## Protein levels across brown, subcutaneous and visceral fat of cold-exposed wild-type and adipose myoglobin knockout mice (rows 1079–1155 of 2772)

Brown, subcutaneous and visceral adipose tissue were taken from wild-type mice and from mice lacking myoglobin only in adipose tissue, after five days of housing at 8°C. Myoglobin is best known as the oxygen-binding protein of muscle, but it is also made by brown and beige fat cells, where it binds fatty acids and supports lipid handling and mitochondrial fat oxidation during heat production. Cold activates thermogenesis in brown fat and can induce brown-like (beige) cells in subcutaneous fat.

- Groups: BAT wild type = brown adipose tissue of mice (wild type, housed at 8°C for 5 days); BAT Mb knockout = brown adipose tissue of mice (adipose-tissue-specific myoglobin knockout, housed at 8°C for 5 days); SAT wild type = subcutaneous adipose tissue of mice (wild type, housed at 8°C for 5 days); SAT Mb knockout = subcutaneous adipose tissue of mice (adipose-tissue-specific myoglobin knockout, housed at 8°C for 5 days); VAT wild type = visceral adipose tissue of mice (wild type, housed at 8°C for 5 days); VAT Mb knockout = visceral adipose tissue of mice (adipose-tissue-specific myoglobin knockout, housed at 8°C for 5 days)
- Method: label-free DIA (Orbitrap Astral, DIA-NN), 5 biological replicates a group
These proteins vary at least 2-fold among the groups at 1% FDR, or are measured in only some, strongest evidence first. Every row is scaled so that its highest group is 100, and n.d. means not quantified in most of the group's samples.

- Lpxn Leupaxin [Q99N69] — BAT wild type = 13, BAT Mb knockout = 13, SAT wild type = 27, SAT Mb knockout = 37, VAT wild type = 83, VAT Mb knockout = 100
- Tapbp Tapasin [Q9R233] — BAT wild type = 31, BAT Mb knockout = 32, SAT wild type = 92, SAT Mb knockout = 92, VAT wild type = 88, VAT Mb knockout = 100
- Pex7 Peroxisomal targeting signal 2 receptor [P97865] — BAT wild type = 100, BAT Mb knockout = 91, SAT wild type = 34, SAT Mb knockout = 31, VAT wild type = 28, VAT Mb knockout = 27
- Prrg3 Transmembrane gamma-carboxyglutamic acid protein 3 [Q6PAQ9] — BAT wild type = 21, BAT Mb knockout = 30, SAT wild type = 90, SAT Mb knockout = 86, VAT wild type = 100, VAT Mb knockout = 73
- Aldh1l1 Cytosolic 10-formyltetrahydrofolate dehydrogenase [Q8R0Y6] — BAT wild type = 36, BAT Mb knockout = 29, SAT wild type = 93, SAT Mb knockout = 100, VAT wild type = 93, VAT Mb knockout = 100
- Ssh3 Protein phosphatase Slingshot homolog 3 [Q8K330] — BAT wild type = 27, BAT Mb knockout = 33, SAT wild type = 87, SAT Mb knockout = 77, VAT wild type = 100, VAT Mb knockout = 83
- Pgap1 GPI inositol-deacylase [Q3UUQ7] — BAT wild type = 26, BAT Mb knockout = 22, SAT wild type = 60, SAT Mb knockout = 73, VAT wild type = 88, VAT Mb knockout = 100
- Mtrf1 Peptide chain release factor 1, mitochondrial [Q8K126] — BAT wild type = 100, BAT Mb knockout = 99, SAT wild type = 32, SAT Mb knockout = 32, VAT wild type = 30, VAT Mb knockout = 28
- Fam114a1 Protein Noxp20 [Q9D281] — BAT wild type = 32, BAT Mb knockout = 32, SAT wild type = 91, SAT Mb knockout = 86, VAT wild type = 87, VAT Mb knockout = 100
- Lss Lanosterol synthase [Q8BLN5] — BAT wild type = 18, BAT Mb knockout = 21, SAT wild type = 78, SAT Mb knockout = 100, VAT wild type = 51, VAT Mb knockout = 67
- Ganc Neutral alpha-glucosidase C [Q8BVW0] — BAT wild type = 33, BAT Mb knockout = 39, SAT wild type = 100, SAT Mb knockout = 78, VAT wild type = 66, VAT Mb knockout = 69
- Cotl1 Coactosin-like protein [Q9CQI6] — BAT wild type = 15, BAT Mb knockout = 16, SAT wild type = 28, SAT Mb knockout = 36, VAT wild type = 100, VAT Mb knockout = 88
- Ermp1 Endoplasmic reticulum metallopeptidase 1 [Q3UVK0] — BAT wild type = 29, BAT Mb knockout = 27, SAT wild type = 100, SAT Mb knockout = 89, VAT wild type = 75, VAT Mb knockout = 75
- Tppp Tubulin polymerization-promoting protein [Q7TQD2] — BAT wild type = 100, BAT Mb knockout = 65, SAT wild type = 22, SAT Mb knockout = 22, VAT wild type = 35, VAT Mb knockout = 29
- Slc25a24 Mitochondrial adenyl nucleotide antiporter SLC25A24 [Q8BMD8] — BAT wild type = 37, BAT Mb knockout = 33, SAT wild type = 77, SAT Mb knockout = 90, VAT wild type = 93, VAT Mb knockout = 100
- Tusc2 Tumor suppressor candidate 2 [Q9WVF8] — BAT wild type = 100, BAT Mb knockout = 86, SAT wild type = 40, SAT Mb knockout = 28, VAT wild type = 29, VAT Mb knockout = 25
- Cd44 CD44 antigen [P15379] — BAT wild type = 21, BAT Mb knockout = 16, SAT wild type = 26, SAT Mb knockout = 36, VAT wild type = 100, VAT Mb knockout = 80
- Cmbl Carboxymethylenebutenolidase homolog [Q8R1G2] — BAT wild type = 30, BAT Mb knockout = 36, SAT wild type = 99, SAT Mb knockout = 100, VAT wild type = 79, VAT Mb knockout = 81
- Alox5 Polyunsaturated fatty acid 5-lipoxygenase [P48999] — BAT wild type = 36, BAT Mb knockout = 33, SAT wild type = 94, SAT Mb knockout = 100, VAT wild type = 94, VAT Mb knockout = 95
- Stat6 Signal transducer and transcription activator 6 [P52633] — BAT wild type = 37, BAT Mb knockout = 35, SAT wild type = 100, SAT Mb knockout = 92, VAT wild type = 94, VAT Mb knockout = 87
- Sbf2 Myotubularin-related protein 13 [E9PXF8] — BAT wild type = 33, BAT Mb knockout = 32, SAT wild type = 100, SAT Mb knockout = 84, VAT wild type = 72, VAT Mb knockout = 77
- Rasgrf2 Ras-specific guanine nucleotide-releasing factor 2 [P70392] — BAT wild type = 27, BAT Mb knockout = 26, SAT wild type = 93, SAT Mb knockout = 100, VAT wild type = 58, VAT Mb knockout = 71
- Tmem106b Transmembrane protein 106B [Q80X71] — BAT wild type = 98, BAT Mb knockout = 100, SAT wild type = 29, SAT Mb knockout = 32, VAT wild type = 35, VAT Mb knockout = 34
- Cdk14 Cyclin-dependent kinase 14 [O35495] — BAT wild type = 38, BAT Mb knockout = 31, SAT wild type = 95, SAT Mb knockout = 85, VAT wild type = 100, VAT Mb knockout = 96
- Dkc1 H/ACA ribonucleoprotein complex subunit DKC1 [Q9ESX5] — BAT wild type = 100, BAT Mb knockout = 92, SAT wild type = 36, SAT Mb knockout = 34, VAT wild type = 31, VAT Mb knockout = 32
- Ndrg2 Protein NDRG2 [Q9QYG0] — BAT wild type = 100, BAT Mb knockout = 95, SAT wild type = 33, SAT Mb knockout = 30, VAT wild type = 36, VAT Mb knockout = 28
- Cyp4v2 Cytochrome P450 4V2 [Q9DBW0] — BAT wild type = 31, BAT Mb knockout = 32, SAT wild type = 89, SAT Mb knockout = 85, VAT wild type = 81, VAT Mb knockout = 100
- Rab3ip Rab-3A-interacting protein [Q68EF0] — BAT wild type = 96, BAT Mb knockout = 100, SAT wild type = 38, SAT Mb knockout = 37, VAT wild type = 31, VAT Mb knockout = 29
- Syvn1 E3 ubiquitin-protein ligase synoviolin [Q9DBY1] — BAT wild type = 33, BAT Mb knockout = 29, SAT wild type = 97, SAT Mb knockout = 91, VAT wild type = 77, VAT Mb knockout = 100
- Nop10 H/ACA ribonucleoprotein complex subunit 3 [Q9CQS2] — BAT wild type = 92, BAT Mb knockout = 100, SAT wild type = 31, SAT Mb knockout = 25, VAT wild type = 33, VAT Mb knockout = 32
- Gmds GDP-mannose 4,6 dehydratase [Q8K0C9] — BAT wild type = 31, BAT Mb knockout = 33, SAT wild type = 100, SAT Mb knockout = 89, VAT wild type = 88, VAT Mb knockout = 85
- Gramd4 GRAM domain-containing protein 4 [Q8CB44] — BAT wild type = 37, BAT Mb knockout = 34, SAT wild type = 90, SAT Mb knockout = 89, VAT wild type = 100, VAT Mb knockout = 97
- Vwa5a von Willebrand factor A domain-containing protein 5A [Q99KC8] — BAT wild type = 39, BAT Mb knockout = 36, SAT wild type = 89, SAT Mb knockout = 90, VAT wild type = 91, VAT Mb knockout = 100
- Pik3c3 Phosphatidylinositol 3-kinase catalytic subunit type 3 [Q6PF93] — BAT wild type = 38, BAT Mb knockout = 36, SAT wild type = 88, SAT Mb knockout = 86, VAT wild type = 82, VAT Mb knockout = 100
- P4hb Protein disulfide-isomerase [P09103] — BAT wild type = 38, BAT Mb knockout = 34, SAT wild type = 93, SAT Mb knockout = 88, VAT wild type = 100, VAT Mb knockout = 97
- Fstl1 Follistatin-related protein 1 [Q62356] — BAT wild type = 23, BAT Mb knockout = 27, SAT wild type = 100, SAT Mb knockout = 96, VAT wild type = 91, VAT Mb knockout = 91
- Col1a2 Collagen alpha-2(I) chain [Q01149] — BAT wild type = 26, BAT Mb knockout = 20, SAT wild type = 78, SAT Mb knockout = 100, VAT wild type = 45, VAT Mb knockout = 51
- Chchd6 MICOS complex subunit Mic25 [Q91VN4] — BAT wild type = 100, BAT Mb knockout = 100, SAT wild type = 43, SAT Mb knockout = 39, VAT wild type = 39, VAT Mb knockout = 34
- Pmpca Mitochondrial-processing peptidase subunit alpha [Q9DC61] — BAT wild type = 100, BAT Mb knockout = 97, SAT wild type = 44, SAT Mb knockout = 42, VAT wild type = 37, VAT Mb knockout = 38
- Adam12 Disintegrin and metalloproteinase domain-containing protein 12 [Q61824] — BAT wild type = 100, BAT Mb knockout = 80, SAT wild type = 28, SAT Mb knockout = 30, VAT wild type = 27, VAT Mb knockout = 31
- Samd9l Sterile alpha motif domain-containing protein 9-like [Q69Z37] — BAT wild type = 34, BAT Mb knockout = 36, SAT wild type = 99, SAT Mb knockout = 100, VAT wild type = 75, VAT Mb knockout = 85
- Htra1 Serine protease HTRA1 [Q9R118] — BAT wild type = 30, BAT Mb knockout = 28, SAT wild type = 70, SAT Mb knockout = 90, VAT wild type = 93, VAT Mb knockout = 100
- Plekha2 Pleckstrin homology domain-containing family A member 2 [Q9ERS5] — BAT wild type = 32, BAT Mb knockout = 26, SAT wild type = 93, SAT Mb knockout = 90, VAT wild type = 100, VAT Mb knockout = 83
- Micos10 MICOS complex subunit Mic10 [Q7TNS2] — BAT wild type = 75, BAT Mb knockout = 100, SAT wild type = 17, SAT Mb knockout = 13, VAT wild type = 11, VAT Mb knockout = 27
- Cd109 CD109 antigen [Q8R422] — BAT wild type = 28, BAT Mb knockout = 26, SAT wild type = 50, SAT Mb knockout = 76, VAT wild type = 91, VAT Mb knockout = 100
- Tmem205 Transmembrane protein 205 [Q91XE8] — BAT wild type = 32, BAT Mb knockout = 28, SAT wild type = 96, SAT Mb knockout = 76, VAT wild type = 69, VAT Mb knockout = 100
- Atg7 Ubiquitin-like modifier-activating enzyme ATG7 [Q9D906] — BAT wild type = 33, BAT Mb knockout = 36, SAT wild type = 81, SAT Mb knockout = 78, VAT wild type = 90, VAT Mb knockout = 100
- Baz2a Bromodomain adjacent to zinc finger domain protein 2A [Q91YE5] — BAT wild type = 34, BAT Mb knockout = 28, SAT wild type = 100, SAT Mb knockout = 75, VAT wild type = 77, VAT Mb knockout = 89
- Ang Angiogenin [P21570] — BAT wild type = 21, BAT Mb knockout = 26, SAT wild type = 77, SAT Mb knockout = 100, VAT wild type = 45, VAT Mb knockout = 83
- Ankrd44 Serine/threonine-protein phosphatase 6 regulatory ankyrin repeat subunit B [B2RXR6] — BAT wild type = 38, BAT Mb knockout = 43, SAT wild type = 100, SAT Mb knockout = 90, VAT wild type = 82, VAT Mb knockout = 89
- Ide Insulin-degrading enzyme [Q9JHR7] — BAT wild type = 100, BAT Mb knockout = 97, SAT wild type = 36, SAT Mb knockout = 40, VAT wild type = 36, VAT Mb knockout = 40
- Fmnl2 Formin-like protein 2 [A2APV2] — BAT wild type = 38, BAT Mb knockout = 26, SAT wild type = 100, SAT Mb knockout = 89, VAT wild type = 69, VAT Mb knockout = 71
- Thbd Thrombomodulin [P15306] — BAT wild type = 81, BAT Mb knockout = 100, SAT wild type = 24, SAT Mb knockout = 27, VAT wild type = 49, VAT Mb knockout = 31
- Mtmr9 Myotubularin-related protein 9 [Q9Z2D0] — BAT wild type = 34, BAT Mb knockout = 33, SAT wild type = 92, SAT Mb knockout = 100, VAT wild type = 81, VAT Mb knockout = 90
- Kdsr 3-ketodihydrosphingosine reductase [Q6GV12] — BAT wild type = 32, BAT Mb knockout = 31, SAT wild type = 100, SAT Mb knockout = 80, VAT wild type = 74, VAT Mb knockout = 85
- Bhmt Betaine--homocysteine S-methyltransferase 1 [O35490] — BAT wild type = 7, BAT Mb knockout = 7, SAT wild type = 64, SAT Mb knockout = 100, VAT wild type = 89, VAT Mb knockout = 47
- Rab3il1 Guanine nucleotide exchange factor for Rab-3A [Q8VDV3] — BAT wild type = 26, BAT Mb knockout = 22, SAT wild type = 47, SAT Mb knockout = 64, VAT wild type = 96, VAT Mb knockout = 100
- Tsc22d2 TSC22 domain family protein 2 [E9Q7M2] — BAT wild type = 23, BAT Mb knockout = 25, SAT wild type = 66, SAT Mb knockout = 86, VAT wild type = 100, VAT Mb knockout = 85
- Gpt Alanine aminotransferase 1 [Q8QZR5] — BAT wild type = 37, BAT Mb knockout = 31, SAT wild type = 100, SAT Mb knockout = 87, VAT wild type = 81, VAT Mb knockout = 85
- Dut Deoxyuridine 5'-triphosphate nucleotidohydrolase [Q9CQ43] — BAT wild type = 86, BAT Mb knockout = 100, SAT wild type = 41, SAT Mb knockout = 31, VAT wild type = 36, VAT Mb knockout = 30
- Rpl3 Large ribosomal subunit protein uL3 [P27659] — BAT wild type = 95, BAT Mb knockout = 100, SAT wild type = 25, SAT Mb knockout = 30, VAT wild type = 22, VAT Mb knockout = 34
- Lum Lumican [P51885] — BAT wild type = 33, BAT Mb knockout = 22, SAT wild type = 100, SAT Mb knockout = 78, VAT wild type = 61, VAT Mb knockout = 59
- Anks1a Ankyrin repeat and SAM domain-containing protein 1A [P59672] — BAT wild type = 37, BAT Mb knockout = 43, SAT wild type = 96, SAT Mb knockout = 100, VAT wild type = 98, VAT Mb knockout = 89
- Sc5d Lathosterol oxidase [O88822] — BAT wild type = 22, BAT Mb knockout = 26, SAT wild type = 70, SAT Mb knockout = 100, VAT wild type = 73, VAT Mb knockout = 68
- Chordc1 Cysteine and histidine-rich domain-containing protein 1 [Q9D1P4] — BAT wild type = 97, BAT Mb knockout = 100, SAT wild type = 36, SAT Mb knockout = 39, VAT wild type = 51, VAT Mb knockout = 54
- Prkab1 5'-AMP-activated protein kinase subunit beta-1 [Q9R078] — BAT wild type = 100, BAT Mb knockout = 100, SAT wild type = 36, SAT Mb knockout = 37, VAT wild type = 39, VAT Mb knockout = 34
- Smpdl3b Acid sphingomyelinase-like phosphodiesterase 3b [P58242] — BAT wild type = 27, BAT Mb knockout = 26, SAT wild type = 69, SAT Mb knockout = 57, VAT wild type = 100, VAT Mb knockout = 75
- Coro1a Coronin-1A [O89053] — BAT wild type = 19, BAT Mb knockout = 20, SAT wild type = 40, SAT Mb knockout = 47, VAT wild type = 100, VAT Mb knockout = 88
- Sh2b2 SH2B adapter protein 2 [Q9JID9] — BAT wild type = 95, BAT Mb knockout = 100, SAT wild type = 38, SAT Mb knockout = 35, VAT wild type = 33, VAT Mb knockout = 30
- Luc7l Putative RNA-binding protein Luc7-like 1 [Q9CYI4] — BAT wild type = 100, BAT Mb knockout = 99, SAT wild type = 24, SAT Mb knockout = 34, VAT wild type = 43, VAT Mb knockout = 40
- Ncdn Neurochondrin [Q9Z0E0] — BAT wild type = 31, BAT Mb knockout = 30, SAT wild type = 100, SAT Mb knockout = 76, VAT wild type = 72, VAT Mb knockout = 84
- Aifm2 Ferroptosis suppressor protein 1 [Q8BUE4] — BAT wild type = 98, BAT Mb knockout = 100, SAT wild type = 39, SAT Mb knockout = 40, VAT wild type = 38, VAT Mb knockout = 39
- Syn2 Synapsin-2 [Q64332] — BAT wild type = 100, BAT Mb knockout = 93, SAT wild type = 67, SAT Mb knockout = 67, VAT wild type = 14, VAT Mb knockout = 13
- Acad9 Complex I assembly factor ACAD9, mitochondrial [Q8JZN5] — BAT wild type = 100, BAT Mb knockout = 96, SAT wild type = 40, SAT Mb knockout = 39, VAT wild type = 37, VAT Mb knockout = 40
- Plpp1 Phospholipid phosphatase 1 [Q61469] — BAT wild type = 99, BAT Mb knockout = 100, SAT wild type = 24, SAT Mb knockout = 32, VAT wild type = 37, VAT Mb knockout = 32
- Ciao3 Cytosolic iron-sulfur assembly component 3 [Q7TMW6] — BAT wild type = 97, BAT Mb knockout = 100, SAT wild type = 33, SAT Mb knockout = 34, VAT wild type = 39, VAT Mb knockout = 35
- Helz2 3'-5' exoribonuclease HELZ2 [E9QAM5] — BAT wild type = 100, BAT Mb knockout = 100, SAT wild type = 49, SAT Mb knockout = 42, VAT wild type = 33, VAT Mb knockout = 40